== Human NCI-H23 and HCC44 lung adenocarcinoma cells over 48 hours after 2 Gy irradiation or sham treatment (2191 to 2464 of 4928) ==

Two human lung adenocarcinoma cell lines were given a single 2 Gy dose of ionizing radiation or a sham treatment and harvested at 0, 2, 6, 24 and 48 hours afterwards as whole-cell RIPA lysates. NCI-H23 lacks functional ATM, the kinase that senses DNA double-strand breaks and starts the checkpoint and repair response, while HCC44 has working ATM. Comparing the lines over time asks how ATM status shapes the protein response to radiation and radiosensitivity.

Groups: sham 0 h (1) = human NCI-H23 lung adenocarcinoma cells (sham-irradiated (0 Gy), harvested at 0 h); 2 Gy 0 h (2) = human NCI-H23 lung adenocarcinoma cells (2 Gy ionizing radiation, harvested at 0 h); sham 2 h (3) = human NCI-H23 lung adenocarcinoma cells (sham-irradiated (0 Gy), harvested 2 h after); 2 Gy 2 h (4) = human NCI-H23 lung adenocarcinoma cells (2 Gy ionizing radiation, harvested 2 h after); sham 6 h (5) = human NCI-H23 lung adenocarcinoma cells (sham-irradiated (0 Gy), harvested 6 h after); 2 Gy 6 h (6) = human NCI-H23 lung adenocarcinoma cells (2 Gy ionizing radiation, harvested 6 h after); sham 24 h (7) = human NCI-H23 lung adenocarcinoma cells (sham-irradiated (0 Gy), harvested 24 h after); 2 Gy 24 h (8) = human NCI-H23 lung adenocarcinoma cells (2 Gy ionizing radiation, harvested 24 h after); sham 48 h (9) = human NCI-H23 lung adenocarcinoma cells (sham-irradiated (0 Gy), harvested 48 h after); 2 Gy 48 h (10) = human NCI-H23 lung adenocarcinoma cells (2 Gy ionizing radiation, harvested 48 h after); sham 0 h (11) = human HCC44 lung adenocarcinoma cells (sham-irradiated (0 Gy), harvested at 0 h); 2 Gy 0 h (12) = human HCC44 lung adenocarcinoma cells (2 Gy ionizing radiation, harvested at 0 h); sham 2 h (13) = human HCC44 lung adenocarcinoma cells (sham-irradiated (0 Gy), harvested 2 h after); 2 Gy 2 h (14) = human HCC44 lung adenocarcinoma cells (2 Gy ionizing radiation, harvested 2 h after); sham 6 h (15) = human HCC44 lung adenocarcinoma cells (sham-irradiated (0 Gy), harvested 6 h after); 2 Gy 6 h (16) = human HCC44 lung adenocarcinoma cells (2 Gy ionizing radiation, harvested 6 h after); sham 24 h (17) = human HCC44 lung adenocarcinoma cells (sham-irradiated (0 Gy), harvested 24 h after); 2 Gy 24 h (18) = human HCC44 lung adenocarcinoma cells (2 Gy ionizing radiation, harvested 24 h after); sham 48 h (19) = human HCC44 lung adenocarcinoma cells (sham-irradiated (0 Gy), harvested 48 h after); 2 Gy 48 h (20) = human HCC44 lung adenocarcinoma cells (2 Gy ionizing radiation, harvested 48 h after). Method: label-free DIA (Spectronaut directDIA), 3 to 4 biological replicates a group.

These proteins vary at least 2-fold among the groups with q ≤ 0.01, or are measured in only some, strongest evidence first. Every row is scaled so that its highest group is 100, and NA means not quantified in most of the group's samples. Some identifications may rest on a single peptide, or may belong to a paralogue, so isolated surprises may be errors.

Gene	sham 0 h (1)	2 Gy 0 h (2)	sham 2 h (3)	2 Gy 2 h (4)	sham 6 h (5)	2 Gy 6 h (6)	sham 24 h (7)	2 Gy 24 h (8)	sham 48 h (9)	2 Gy 48 h (10)	sham 0 h (11)	2 Gy 0 h (12)	sham 2 h (13)	2 Gy 2 h (14)	sham 6 h (15)	2 Gy 6 h (16)	sham 24 h (17)	2 Gy 24 h (18)	sham 48 h (19)	2 Gy 48 h (20)
LMNB2	100	54	41	31	37	31	51	38	24	20	35	40	18	22	30	19	18	25	19	20
NUDT16L1	65	51	31	42	45	41	37	36	21	28	97	100	70	79	89	72	69	91	54	59
OTUD6B	55	53	77	78	59	76	83	86	83	100	36	31	44	41	44	41	39	31	35	30
SRPRB	72	70	65	66	62	62	49	46	40	42	100	98	78	86	89	89	66	75	70	76
NDUFB7	48	51	43	41	39	43	42	37	28	33	85	90	59	69	86	76	85	85	100	89
GPX8	57	54	52	55	55	52	52	50	48	46	93	97	92	92	88	95	83	91	85	100
ERVK3-1	40	39	55	38	28	28	36	28	26	24	100	82	71	75	94	72	79	52	60	40
H0YIV9	47	53	43	39	44	40	39	37	30	34	71	77	57	75	66	64	66	63	100	69
PALMD	27	33	32	31	29	37	50	35	44	40	29	23	40	49	39	36	61	58	100	82
HLTF	91	52	67	43	70	71	100	99	90	73	30	34	35	32	30	28	42	40	45	48
MYH9	28	30	28	30	33	26	28	35	34	32	74	89	88	63	69	85	70	80	49	100
GIGYF1	73	63	77	67	71	80	80	79	100	100	43	33	59	59	50	53	62	50	55	59
PGM2L1	54	44	64	55	50	56	60	76	100	100	29	33	49	38	30	41	43	25	48	36
RELA	77	77	86	90	79	92	86	100	92	86	60	57	48	45	41	45	53	37	39	35
SLC46A1	90	71	60	62	78	68	77	54	42	41	NA	NA	NA	100	NA	NA	NA	NA	8	NA
MOB1A	67	72	74	73	82	84	83	87	100	98	38	43	39	40	43	43	52	40	47	51
MICA	51	75	60	56	59	51	46	39	29	37	88	82	78	84	93	100	71	69	76	68
STAT5B	30	28	36	42	31	41	42	44	43	40	64	65	72	54	62	69	100	71	79	62
RPRD1B	95	74	100	81	80	91	92	82	80	85	46	53	49	55	56	49	48	45	43	39
EIF4A2	38	36	47	51	46	47	49	54	75	76	62	64	74	71	69	68	88	69	100	84
BUB3	68	61	59	60	63	56	55	53	41	43	96	94	89	94	99	100	76	84	69	71
GMPR2	47	50	69	58	52	74	66	80	84	100	27	23	31	27	33	28	53	31	48	32
NTHL1	100	50	48	56	51	53	66	70	70	56	22	16	32	26	27	45	34	31	39	30
ENOPH1	56	49	69	68	57	70	75	79	92	100	29	24	34	27	29	33	42	25	34	28
TESC	85	100	92	68	79	87	81	78	76	97	49	45	31	37	31	33	31	22	45	37
PLEKHG3	54	53	55	58	53	50	57	52	28	36	100	72	93	80	94	75	72	79	80	72
NHERF1	34	40	43	37	35	44	44	43	47	55	51	61	61	60	60	60	74	64	100	87
CDCA5	100	50	26	22	42	30	36	31	24	18	29	35	19	25	24	32	10	31	11	9
PPP1CC	52	39	39	40	44	36	37	38	35	35	76	100	67	65	74	77	59	78	56	63
PLAAT3	12	NA	12	27	23	NA	23	26	21	NA	43	32	38	41	41	44	86	58	99	100
DOCK6	43	45	43	48	42	46	53	68	100	88	39	34	45	39	35	41	34	33	38	52
SYNRG	79	94	97	85	80	94	84	90	87	100	45	48	51	49	49	49	54	41	41	42
ASB1	58	46	70	68	55	70	73	65	72	100	23	NA	39	43	36	31	26	21	21	25
ZNF16	100	50	84	75	54	59	70	65	58	71	NA	NA	21	39	41	25	20	28	NA	24
PYROXD1	60	61	70	94	75	86	76	87	74	100	NA	21	35	57	29	44	33	47	NA	12
SIX1	NA	NA	NA	NA	NA	NA	10	NA	NA	NA	76	84	71	81	92	100	79	80	71	78
PNKP	53	35	37	38	38	38	43	37	42	34	100	84	91	93	98	97	63	80	57	67
CD274	NA	13	NA	NA	NA	18	NA	NA	NA	NA	100	83	86	74	83	88	55	76	72	65
PDXP	48	38	67	66	55	74	64	74	76	100	30	33	32	26	26	34	45	21	36	30
GET1	100	96	79	85	96	75	76	83	98	68	48	43	41	53	41	41	43	44	46	64
WDR3	100	34	35	34	36	33	43	44	37	30	28	35	19	20	26	23	17	31	12	17
SLAIN2	55	55	74	55	53	49	57	41	43	55	91	93	94	84	100	98	86	69	96	71
SERPINE2	26	32	26	29	39	26	21	21	22	22	100	70	57	62	68	71	39	62	42	32
TSG101	75	77	75	78	82	77	83	88	100	87	52	60	50	50	50	47	49	48	42	48
SIX4	46	41	44	32	28	41	41	34	40	52	85	72	72	79	87	84	78	88	100	85
H2AZ1/H2AZ2	100	33	21	27	32	26	26	25	23	19	12	23	7	13	17	12	11	13	7	5
INO80C	100	82	96	71	84	79	81	83	72	63	31	37	38	32	34	36	46	39	39	30
ANXA6	21	25	27	20	18	22	21	23	19	30	100	59	89	39	67	68	39	26	27	21
GSDMD	27	34	26	35	19	34	40	49	55	59	79	82	84	61	72	80	100	79	83	91
NR1H2	53	47	50	56	52	53	51	50	48	35	100	81	87	74	82	86	77	80	74	97
TCTN3	61	56	49	53	52	52	51	53	36	32	93	100	79	79	78	77	72	81	87	90
SHMT1	62	60	69	75	69	85	84	95	100	84	42	38	48	46	46	47	53	45	56	58
NR2C2	93	74	71	55	77	74	80	74	100	74	47	35	38	44	42	43	39	43	40	42
PDF	57	44	36	50	47	36	49	44	41	37	77	83	58	62	71	78	69	81	86	100
SELENOH	39	31	37	51	37	35	47	42	55	56	89	61	98	90	89	100	67	74	42	44
TNNC1	NA	NA	NA	NA	100	3	NA	NA	NA	NA	NA	NA	NA	4	NA	NA	NA	NA	NA	NA
RPAP1	53	56	70	58	57	77	76	87	86	100	28	31	28	32	23	27	39	23	32	31
APBB2	37	35	43	51	41	42	42	48	63	61	91	94	74	74	75	72	91	83	100	95
DGKE	NA	25	97	99	NA	NA	NA	10	9	18	99	97	91	100	88	86	75	88	68	88
MYDGF	65	100	71	57	75	67	61	63	69	76	32	33	34	45	38	40	44	36	54	41
NDE1	68	66	83	59	60	72	89	77	83	100	36	32	37	40	34	34	46	34	56	39
ANKRD39	82	62	84	100	63	71	54	81	43	41	NA	NA	NA	43	13	NA	NA	NA	NA	NA
USP24	55	48	66	67	52	74	75	88	91	100	27	25	35	29	29	32	52	32	40	35
ZNF268	99	61	58	41	100	60	76	71	37	27	18	NA	25	31	24	19	26	19	18	22
C11orf24	77	100	90	67	83	99	64	59	49	70	38	23	22	27	21	24	24	23	28	31
HSD17B11	95	92	98	91	100	96	94	97	97	100	58	55	48	54	48	51	46	51	54	62
PSMG1	47	41	57	60	52	60	57	64	64	65	71	79	83	71	88	88	98	80	100	99
MRPL53	56	64	53	42	44	42	45	42	36	39	77	76	60	66	71	66	71	70	100	77
MTRR	36	34	50	54	44	53	44	52	35	45	73	80	77	67	84	86	100	69	78	62
C3	32	40	40	38	36	47	39	33	26	26	100	73	85	63	89	74	54	65	68	73
QTRT2	67	62	65	68	67	73	74	88	100	83	45	42	49	47	43	48	50	38	58	56
ERLIN2	59	58	51	53	56	49	47	49	55	49	94	97	88	86	88	91	80	86	90	100
PSAT1	43	44	64	55	52	68	73	94	100	91	31	33	29	30	31	33	48	28	42	33
IRF3	30	28	40	50	34	43	45	47	75	57	42	43	65	51	63	64	77	68	87	100
DOLPP1	52	45	37	48	51	44	36	39	41	36	90	87	82	68	78	82	79	79	74	100
POGLUT3	48	51	43	48	53	46	42	47	56	43	79	71	77	82	78	80	89	91	97	100
AFG2B	73	80	85	100	92	96	92	95	92	94	43	40	58	51	50	50	49	52	36	43
ENSA	63	63	83	64	62	77	89	76	85	100	32	40	26	33	36	31	41	27	49	35
MRPL50	58	61	49	42	44	42	43	36	34	37	72	77	60	66	69	68	69	70	100	81
BCAT2	51	51	36	41	43	40	35	37	45	37	59	64	64	65	66	61	74	78	87	100
RNF126	59	60	70	60	49	79	83	84	80	100	30	27	33	37	35	35	47	34	36	26
DHX35	81	69	83	98	100	87	89	82	74	72	43	36	46	51	45	46	38	46	38	42
TFG	67	77	100	64	67	93	90	83	95	100	47	38	38	40	40	33	49	39	33	24
DDX59	55	55	64	57	55	61	63	64	100	90	37	42	46	46	44	48	38	39	48	48
SDHAF4	17	32	48	40	16	100	34	42	80	67	NA	NA	11	12	NA	5	18	26	15	16
LCMT1	56	53	71	70	55	76	78	87	100	99	26	42	38	30	29	30	47	28	35	30
ITFG1	36	47	32	33	34	35	44	35	48	53	79	72	72	79	76	82	79	81	100	87
HPF1	78	70	82	83	90	93	91	95	92	100	33	42	65	60	48	55	66	53	74	71
AARS1	40	43	55	52	48	57	67	80	100	86	29	33	29	28	31	30	47	29	41	31
NAXD	39	39	34	42	47	44	38	49	62	58	59	45	76	67	61	67	79	73	78	100
ARFGEF2	67	74	93	76	76	100	95	91	88	97	31	18	46	42	27	36	46	37	38	33
TET2	32	47	32	46	39	45	29	34	28	24	100	61	78	82	82	96	76	81	98	84
RPIA	72	82	100	95	81	78	69	80	96	98	53	46	32	50	34	31	26	28	41	37
SGCB	100	83	87	83	92	72	63	51	25	41	51	42	43	53	41	44	42	44	32	42
RAD54B	75	74	83	100	89	88	96	100	87	75	43	46	64	49	44	50	43	44	39	49
SRGAP1	44	48	55	58	51	57	52	50	57	66	69	65	100	81	80	92	82	86	92	98
NCOA2	24	26	25	56	38	30	34	35	35	40	63	75	100	96	80	78	96	80	92	79
DAAM1	45	47	37	44	46	38	37	48	51	46	91	100	85	79	72	73	76	89	68	84
AMOTL2	70	80	100	77	67	66	60	50	37	40	90	79	91	83	82	74	64	68	64	57
OTUD4	42	44	48	55	48	46	39	41	37	41	82	73	98	84	87	100	71	56	64	64
SLC7A1	45	45	43	39	40	41	39	36	37	38	84	84	61	75	83	74	71	72	100	77
NCLN	66	65	49	57	62	54	43	46	41	41	97	100	81	85	82	89	69	79	79	80
DDB1	100	65	89	60	66	79	88	83	96	94	33	35	37	39	41	37	48	36	42	34
ARL2	71	65	68	76	74	78	82	89	100	88	45	43	46	48	43	44	54	42	56	53
WDR26	56	49	76	75	63	77	79	83	100	98	38	38	52	49	50	49	60	47	48	34
VAMP3	27	32	35	29	28	27	24	25	25	33	63	79	48	41	62	63	61	52	100	66
ADAM10	53	56	43	45	50	46	43	45	50	43	100	94	85	88	89	92	85	93	96	94
APOBEC3F	100	72	81	96	100	65	83	99	93	78	54	73	68	49	52	43	55	73	19	31
SIPA1L3	19	22	55	37	NA	20	19	22	26	32	100	73	74	69	73	70	45	70	40	37
MT-ND2	46	43	33	42	35	31	27	29	16	18	100	78	73	69	71	68	85	88	62	83
HSP90AB4P	38	49	81	42	46	76	79	100	81	99	32	25	32	42	16	23	22	28	37	32
ARHGAP27	56	62	83	70	69	77	72	81	75	100	26	20	42	38	31	30	28	30	26	29
OSGEP	60	62	79	84	66	89	85	97	96	100	36	27	43	41	38	37	61	30	40	30
DGUOK	87	100	67	71	83	78	78	72	80	68	36	37	39	55	40	41	48	57	60	57
AKAP1	66	70	51	55	60	53	47	47	43	40	95	87	87	94	86	97	81	91	88	100
STX6	46	56	49	39	36	42	45	40	45	54	91	91	66	75	80	76	82	73	100	77
PDIA5	93	84	59	63	70	66	65	69	100	95	54	42	49	54	51	53	43	51	48	49
ACTBL2	70	72	92	100	75	87	93	86	95	83	48	50	48	49	40	41	47	38	35	29
MAP2	57	55	94	64	69	91	81	69	74	100	NA	NA	9	15	24	32	10	23	13	19
DDX51	100	48	50	54	52	42	55	42	33	25	53	61	32	31	51	42	25	41	16	22
CSGALNACT1	95	100	61	66	87	79	72	74	99	70	32	43	25	33	41	31	42	41	61	65
MYC	54	47	52	58	46	41	41	45	32	38	69	68	92	100	86	80	67	68	62	71
SLC15A4	50	53	36	45	43	43	39	42	47	32	100	91	65	78	82	82	65	72	91	69
TYW1	100	97	81	85	92	83	68	65	52	49	59	55	58	65	52	52	47	49	43	54
MGA	56	47	44	36	37	34	48	37	39	31	100	85	74	88	89	72	84	93	81	86
HMGB1	62	68	87	69	78	83	92	80	95	100	29	33	43	48	44	38	74	50	85	61
IPO9	60	62	78	81	69	90	88	100	100	99	39	34	38	34	35	37	54	36	44	38
LDHA	66	67	80	83	80	93	88	100	98	95	43	40	39	36	39	40	58	37	43	37
GRB10	43	7	11	76	24	NA	7	41	21	NA	84	83	100	74	62	95	72	74	75	77
RAB27B	39	44	35	37	44	41	37	42	59	55	93	92	84	90	81	91	81	100	83	90
NAGS	48	48	37	48	52	43	40	45	44	41	93	100	80	83	86	83	64	69	72	84
DVL2	51	57	62	63	60	75	80	89	100	90	25	24	26	24	29	25	34	25	28	28
DNPEP	58	53	73	82	67	83	79	87	83	100	34	32	43	31	36	40	51	32	41	37
KPTN	74	66	81	88	62	78	97	91	77	100	46	39	32	57	36	34	37	33	30	23
RNF138	50	44	48	59	49	54	51	52	40	38	83	80	90	86	93	100	77	75	78	73
STAU1	89	83	98	98	100	90	91	86	74	83	58	62	66	62	59	61	50	54	44	46
FNDC3A	51	47	40	43	47	42	43	44	60	52	99	100	90	87	90	93	75	91	85	89
UTP3	100	61	73	58	71	62	64	62	59	50	39	48	36	31	37	32	27	36	24	32
ATN1	67	70	100	68	88	74	78	56	86	100	28	33	42	43	38	38	34	31	33	26
MRPL58	57	63	47	52	54	48	47	47	43	40	80	82	76	75	80	81	78	89	98	100
DCP1A	68	82	96	90	86	100	94	100	95	98	43	52	63	60	51	58	57	42	49	36
NDUFA10	58	59	39	48	54	44	38	42	42	39	93	95	89	83	85	90	81	100	75	97
RABGGTB	61	60	90	82	71	85	89	89	89	100	34	40	31	34	38	35	45	28	38	27
MIA3	40	48	42	33	38	39	42	37	45	44	72	69	60	68	68	68	71	72	100	85
ATP13A2	88	90	61	78	83	61	67	78	100	84	54	48	48	54	49	45	38	41	38	45
HSPA12A	37	42	42	46	39	45	43	47	62	79	95	100	86	97	95	100	89	82	95	86
TSN	50	50	83	58	54	83	70	78	87	100	27	28	39	36	38	36	45	36	47	34
RHOC	82	75	68	89	82	76	76	85	83	100	45	45	49	41	45	45	34	31	35	37
KMT2C	66	72	56	52	59	48	50	42	46	30	100	86	64	77	92	77	80	91	84	85
RPS10	50	50	60	57	51	52	55	47	45	48	85	100	83	75	98	86	65	70	80	65
NUMBL	47	49	40	50	48	46	46	50	51	46	95	95	81	84	97	100	84	100	80	79
PIGS	56	54	44	44	51	47	45	45	52	45	84	81	73	76	76	82	75	81	86	100
MACROH2A2	96	57	21	44	62	26	25	22	30	29	24	100	17	19	50	26	10	22	5	9
CYB5R2	46	50	58	71	47	66	71	82	100	100	NA	NA	NA	33	NA	NA	NA	NA	NA	8
HDHD2	49	45	58	65	52	63	69	77	89	100	27	33	33	29	34	34	53	28	42	34
TSPAN15	31	40	30	29	36	28	34	31	44	31	48	42	43	47	49	45	66	70	100	84
SNTB2	46	50	35	50	54	42	39	43	54	42	85	88	74	76	74	77	73	83	81	100
MRPL49	61	77	52	56	64	53	52	45	46	39	88	92	79	80	86	79	78	94	100	99
YKT6	95	98	89	97	97	100	91	97	95	90	65	61	49	55	64	57	62	54	47	46
MRPS6	51	53	40	41	42	39	40	38	40	38	75	69	57	62	71	69	71	78	100	84
KIFC1	70	61	72	82	82	88	70	100	61	60	62	59	62	68	46	84	35	53	31	45
DHRS7B	100	97	78	85	98	81	81	85	81	85	56	56	47	54	46	51	43	53	46	57
IKBKB	63	60	72	79	63	81	90	91	96	100	38	31	53	35	43	44	50	35	40	47
FHL2	82	79	78	100	80	99	89	92	74	77	40	42	45	42	43	44	47	41	35	36
B9D1	23	32	19	26	34	28	28	32	30	22	82	64	72	73	71	77	71	86	89	100
WDFY3	52	53	63	60	67	54	66	81	100	93	49	38	59	49	31	44	52	50	56	65
SHISA4	60	91	94	66	82	82	67	72	100	86	NA	NA	NA	NA	13	NA	31	51	36	36
MRRF	58	65	51	46	51	47	47	41	36	45	82	77	64	79	84	77	77	79	100	74
HTATSF1	53	47	91	67	69	84	100	94	99	98	33	35	54	54	49	48	57	57	59	44
ADGRE2	77	100	74	64	82	80	74	85	73	77	51	44	37	57	41	44	31	37	46	43
FBXO21	32	59	57	58	48	73	71	100	80	90	NA	NA	20	35	33	31	31	26	28	27
INPP5F	67	77	69	78	77	64	66	87	100	92	36	36	36	36	30	35	42	29	41	41
LRRTM1	41	43	38	43	37	45	38	37	43	39	91	100	91	71	86	91	84	91	94	100
TRIP12	100	83	83	88	88	81	86	81	70	69	68	71	73	75	68	74	55	62	38	41
EFCAB6	56	41	60	44	55	47	58	72	99	100	NA	NA	39	21	25	50	33	33	18	NA
ANKS1A	77	75	78	87	70	87	92	100	90	94	31	38	47	39	46	46	63	46	61	58
MAD2L1BP	89	83	86	85	89	100	88	81	68	70	26	27	36	37	35	41	35	31	26	43
SRF	79	92	80	86	97	81	76	67	100	85	43	43	45	61	46	46	37	42	44	49
ARHGAP17	91	95	96	89	93	100	99	98	92	97	47	46	55	52	51	55	50	49	56	52
CFAP97	36	28	32	24	37	32	40	43	64	56	57	66	69	51	83	86	76	75	100	72
LGR4	16	29	NA	18	20	34	21	25	15	NA	71	46	81	62	75	99	100	96	97	89
SIPA1L1	31	25	27	23	29	21	22	19	24	21	100	84	49	40	69	58	55	91	49	46
SEC11A	55	61	52	57	55	48	40	40	39	37	100	95	90	96	84	94	64	82	66	77
PKP3	48	51	44	55	49	44	45	48	54	51	100	87	80	76	81	83	69	83	64	67
CRISPLD2	NA	16	NA	51	26	NA	32	NA	NA	NA	64	94	64	100	70	72	60	74	46	51
EEF1E1	70	73	78	77	84	90	87	92	100	93	48	43	49	52	50	48	55	51	51	47
ZPR1	66	70	100	83	71	99	93	91	92	100	36	36	30	37	47	39	49	31	40	29
SHPK	59	63	71	79	66	73	77	100	88	83	32	28	35	28	26	33	51	29	33	28
IMPA2	46	62	45	56	60	62	55	67	74	100	32	20	19	25	25	26	27	21	29	22
ICAM1	83	100	77	68	79	68	66	64	66	80	36	42	33	40	44	34	31	30	53	41
THY1	NA	NA	NA	NA	NA	NA	NA	NA	NA	NA	79	87	64	75	77	75	75	88	100	92
PIGU	64	59	46	56	60	50	46	48	54	40	92	92	83	81	84	85	75	84	80	100
TCAF1	75	70	83	100	84	96	90	89	53	58	39	45	56	51	44	42	50	37	40	35
SRD5A3	100	89	68	82	94	76	83	86	89	64	34	70	38	48	39	31	32	38	32	38
ELMOD2	49	50	36	44	50	45	39	40	49	43	93	76	81	78	79	81	78	79	76	100
RTN4	38	46	47	38	39	46	37	34	45	62	88	81	71	72	83	84	71	71	100	74
ZNF579	62	52	57	53	55	51	49	45	38	39	80	74	72	66	71	71	78	86	76	100
TMF1	49	56	47	40	39	42	43	33	37	39	65	80	69	73	74	69	71	63	100	72
EDC3	84	81	96	100	88	98	91	99	90	89	57	51	73	65	59	63	55	42	44	44
ZNF8	39	40	32	28	24	27	28	30	36	31	64	76	69	68	74	67	72	72	82	100
SFXN5	42	36	33	40	38	44	28	26	16	23	87	100	67	73	68	65	70	76	75	76
RELCH	71	64	84	79	63	84	83	96	100	98	35	35	40	33	35	38	60	37	48	44
DCAF11	33	36	39	52	39	46	59	70	100	84	22	31	34	25	23	29	39	21	29	23
ADAMTS15	NA	NA	NA	NA	NA	NA	NA	NA	NA	NA	39	6	73	88	90	100	88	82	53	89
AK2	84	100	98	79	87	87	82	78	86	80	37	54	50	54	46	50	47	41	54	45
DHX37	86	72	91	99	100	87	82	82	70	57	56	53	57	54	59	58	49	52	33	40
NFS1	100	97	68	76	90	72	73	74	84	71	47	46	38	45	39	40	42	46	49	56
FAM120C	64	68	61	87	95	51	87	100	96	81	NA	NA	30	31	NA	NA	NA	25	NA	NA
GPRC5A	77	77	63	58	68	60	55	50	36	44	68	73	61	63	75	76	86	97	97	100
NUP155	100	91	89	94	99	90	86	89	91	76	70	66	62	66	72	66	57	60	47	53
NDUFB10	63	67	49	53	62	51	44	45	39	37	91	100	82	87	92	90	84	88	88	93
KCTD5	44	46	57	47	43	52	48	47	44	48	86	87	84	89	100	98	68	70	85	66
UNC80	41	60	41	48	36	44	27	22	14	14	100	83	63	62	89	96	37	44	31	17
PFKP	57	55	73	72	69	76	75	85	100	92	36	40	50	39	39	43	49	35	43	42
EBP	49	53	39	45	52	44	38	37	46	36	78	66	75	64	73	77	77	85	86	100
KIF4B	94	73	62	69	100	70	80	74	37	52	32	40	23	35	36	37	34	32	23	23
PRRC2C	49	58	71	58	55	59	58	48	44	51	87	92	92	90	100	92	85	79	98	77
KRR1	100	71	68	69	71	59	62	63	60	59	34	41	30	34	35	31	29	36	27	34
UIMC1	54	39	59	38	37	32	46	39	42	34	78	78	77	69	100	78	80	84	100	74
METTL8	91	100	69	84	89	77	86	93	79	76	44	47	49	57	50	41	46	44	36	49
IDH2	42	39	28	33	36	32	31	35	44	35	69	73	69	72	69	65	73	77	85	100
LTBP4	31	28	27	28	32	31	48	51	93	58	52	80	51	49	64	61	55	77	100	90
SPG7	100	96	71	77	89	76	76	77	70	72	50	49	44	51	42	47	43	46	50	56
SKIC3	47	50	54	62	56	58	62	69	75	71	85	84	100	86	89	92	82	80	87	98
YTHDF1	51	56	57	58	58	51	54	53	53	46	90	99	96	93	93	100	84	86	71	81
JPT2	37	40	51	39	37	43	46	42	42	44	63	75	63	65	73	72	73	67	100	77
CAPZB	71	70	89	87	76	87	90	97	100	94	49	54	50	48	50	48	54	45	51	46
PLP2	43	51	45	41	41	41	45	38	34	40	93	100	74	80	89	81	74	69	81	64
SAMD9L	7	NA	NA	21	12	NA	NA	61	NA	26	44	40	60	38	53	54	72	89	72	100
NDUFB6	49	58	45	37	48	44	45	41	32	41	78	86	69	90	86	76	87	85	100	81
CD81	41	48	43	29	34	38	43	36	35	46	68	75	52	57	76	74	77	73	100	67
CDKN2AIP	53	46	49	40	38	38	49	41	45	40	92	84	69	74	95	80	80	93	100	86
PNPLA4	NA	14	NA	20	NA	NA	NA	NA	NA	NA	73	65	63	63	63	65	61	68	75	100
C1RL	55	50	26	38	NA	52	72	78	100	74	NA	NA	NA	NA	NA	NA	NA	NA	NA	NA
NUMB	45	49	40	44	47	40	44	41	45	38	97	86	78	77	79	81	75	100	76	73
H4C1	100	55	21	40	57	29	32	22	34	22	19	80	12	15	30	21	7	20	6	7
CIT	59	63	62	70	74	71	84	100	81	80	42	41	50	49	44	58	39	53	33	42
CHM	72	65	85	72	65	81	91	99	100	96	39	46	38	36	37	36	54	39	50	41
WDR18	100	59	60	54	62	58	67	53	46	45	30	35	21	27	27	21	31	40	35	31
MRPL17	59	67	52	41	55	47	46	40	38	32	78	70	60	70	73	68	74	76	100	82
SPCS2	66	70	59	62	63	58	46	47	47	44	93	100	92	88	88	90	75	82	71	79
HEBP2	21	20	31	29	20	29	33	30	37	34	59	46	45	48	74	51	100	51	93	53
CREB5	87	45	42	45	100	54	71	59	44	60	40	40	44	32	33	33	21	28	7	19
MSN	49	54	42	54	55	49	44	47	52	47	77	100	77	85	83	81	79	85	74	74
BDH2	36	43	42	51	43	53	57	65	72	100	70	69	81	69	75	87	83	81	78	96
PPP2R5E	66	62	79	78	73	90	92	92	99	100	38	43	44	37	45	43	54	36	47	44
NOP53	74	49	54	64	68	47	47	38	31	22	83	100	73	67	82	68	57	73	56	63
TMEM184C	28	NA	23	33	17	30	27	33	33	NA	77	44	69	71	64	79	100	88	82	73
SEC62	56	55	50	50	50	48	44	41	46	47	91	87	75	81	84	81	76	72	100	93
TBC1D8	75	59	69	80	45	80	82	87	85	100	NA	NA	16	33	22	15	28	17	NA	NA
RNFT1	54	56	35	42	50	39	43	42	33	41	98	95	99	99	91	100	86	93	82	94
UFL1	58	57	49	52	52	49	48	48	51	50	99	100	82	90	88	89	81	89	87	100
VPS28	70	92	85	73	83	80	84	83	97	100	40	38	42	49	46	45	51	42	53	45
PPHLN1	100	53	37	37	43	40	50	38	48	42	24	58	15	21	22	15	15	33	20	17
C2CD4C	55	48	48	48	59	50	57	59	68	57	NA	NA	61	22	NA	NA	100	NA	NA	NA
TRIP11	55	57	48	49	51	50	48	50	49	50	87	86	91	92	86	95	84	92	96	100
SORL1	66	87	67	54	73	67	79	82	100	95	NA	NA	24	51	NA	NA	NA	NA	NA	NA
WHR1	36	31	28	35	35	34	35	35	31	43	88	79	83	89	100	97	75	71	68	84
WDR75	100	51	46	50	47	46	47	48	46	38	33	43	37	37	40	39	26	44	19	21
CNP	53	53	40	50	56	46	47	49	54	45	82	94	69	76	76	81	78	90	86	100
ACSF3	54	56	37	45	54	41	38	42	50	45	82	73	70	69	65	69	69	77	77	100
HDHD3	97	100	69	78	90	79	77	86	93	83	40	47	43	52	43	42	46	51	51	59
MORC4	59	54	56	55	67	53	55	74	70	70	NA	NA	NA	11	NA	NA	62	NA	100	19
MEST	49	49	40	51	51	48	39	36	37	42	79	87	78	80	72	71	66	76	77	100
GPATCH11	83	81	100	87	77	92	96	89	84	87	51	69	40	65	63	46	59	45	61	30
NRBP1	58	48	81	66	66	79	72	85	91	100	35	39	28	30	33	29	44	31	34	33
TP53I3	28	36	38	33	29	37	39	38	36	46	76	90	97	77	100	90	84	49	43	34
EIF5B	67	61	90	89	77	85	94	90	89	100	34	35	66	49	45	46	56	40	44	41
PGAP2	79	100	59	55	85	70	72	80	72	63	22	19	25	48	53	51	41	40	35	34
DENR	86	79	92	67	91	89	100	92	78	90	30	40	32	44	46	39	47	43	72	56
PNPT1	100	99	75	82	93	86	69	74	74	75	57	53	45	53	47	50	42	49	53	57
TBCA	59	64	95	72	60	92	84	91	100	99	34	30	30	35	37	29	50	28	48	30
QARS1	76	76	77	82	87	83	86	90	100	91	50	52	53	52	50	52	56	51	52	52
THADA	56	54	64	71	56	77	79	100	87	89	36	35	35	31	32	39	51	34	39	29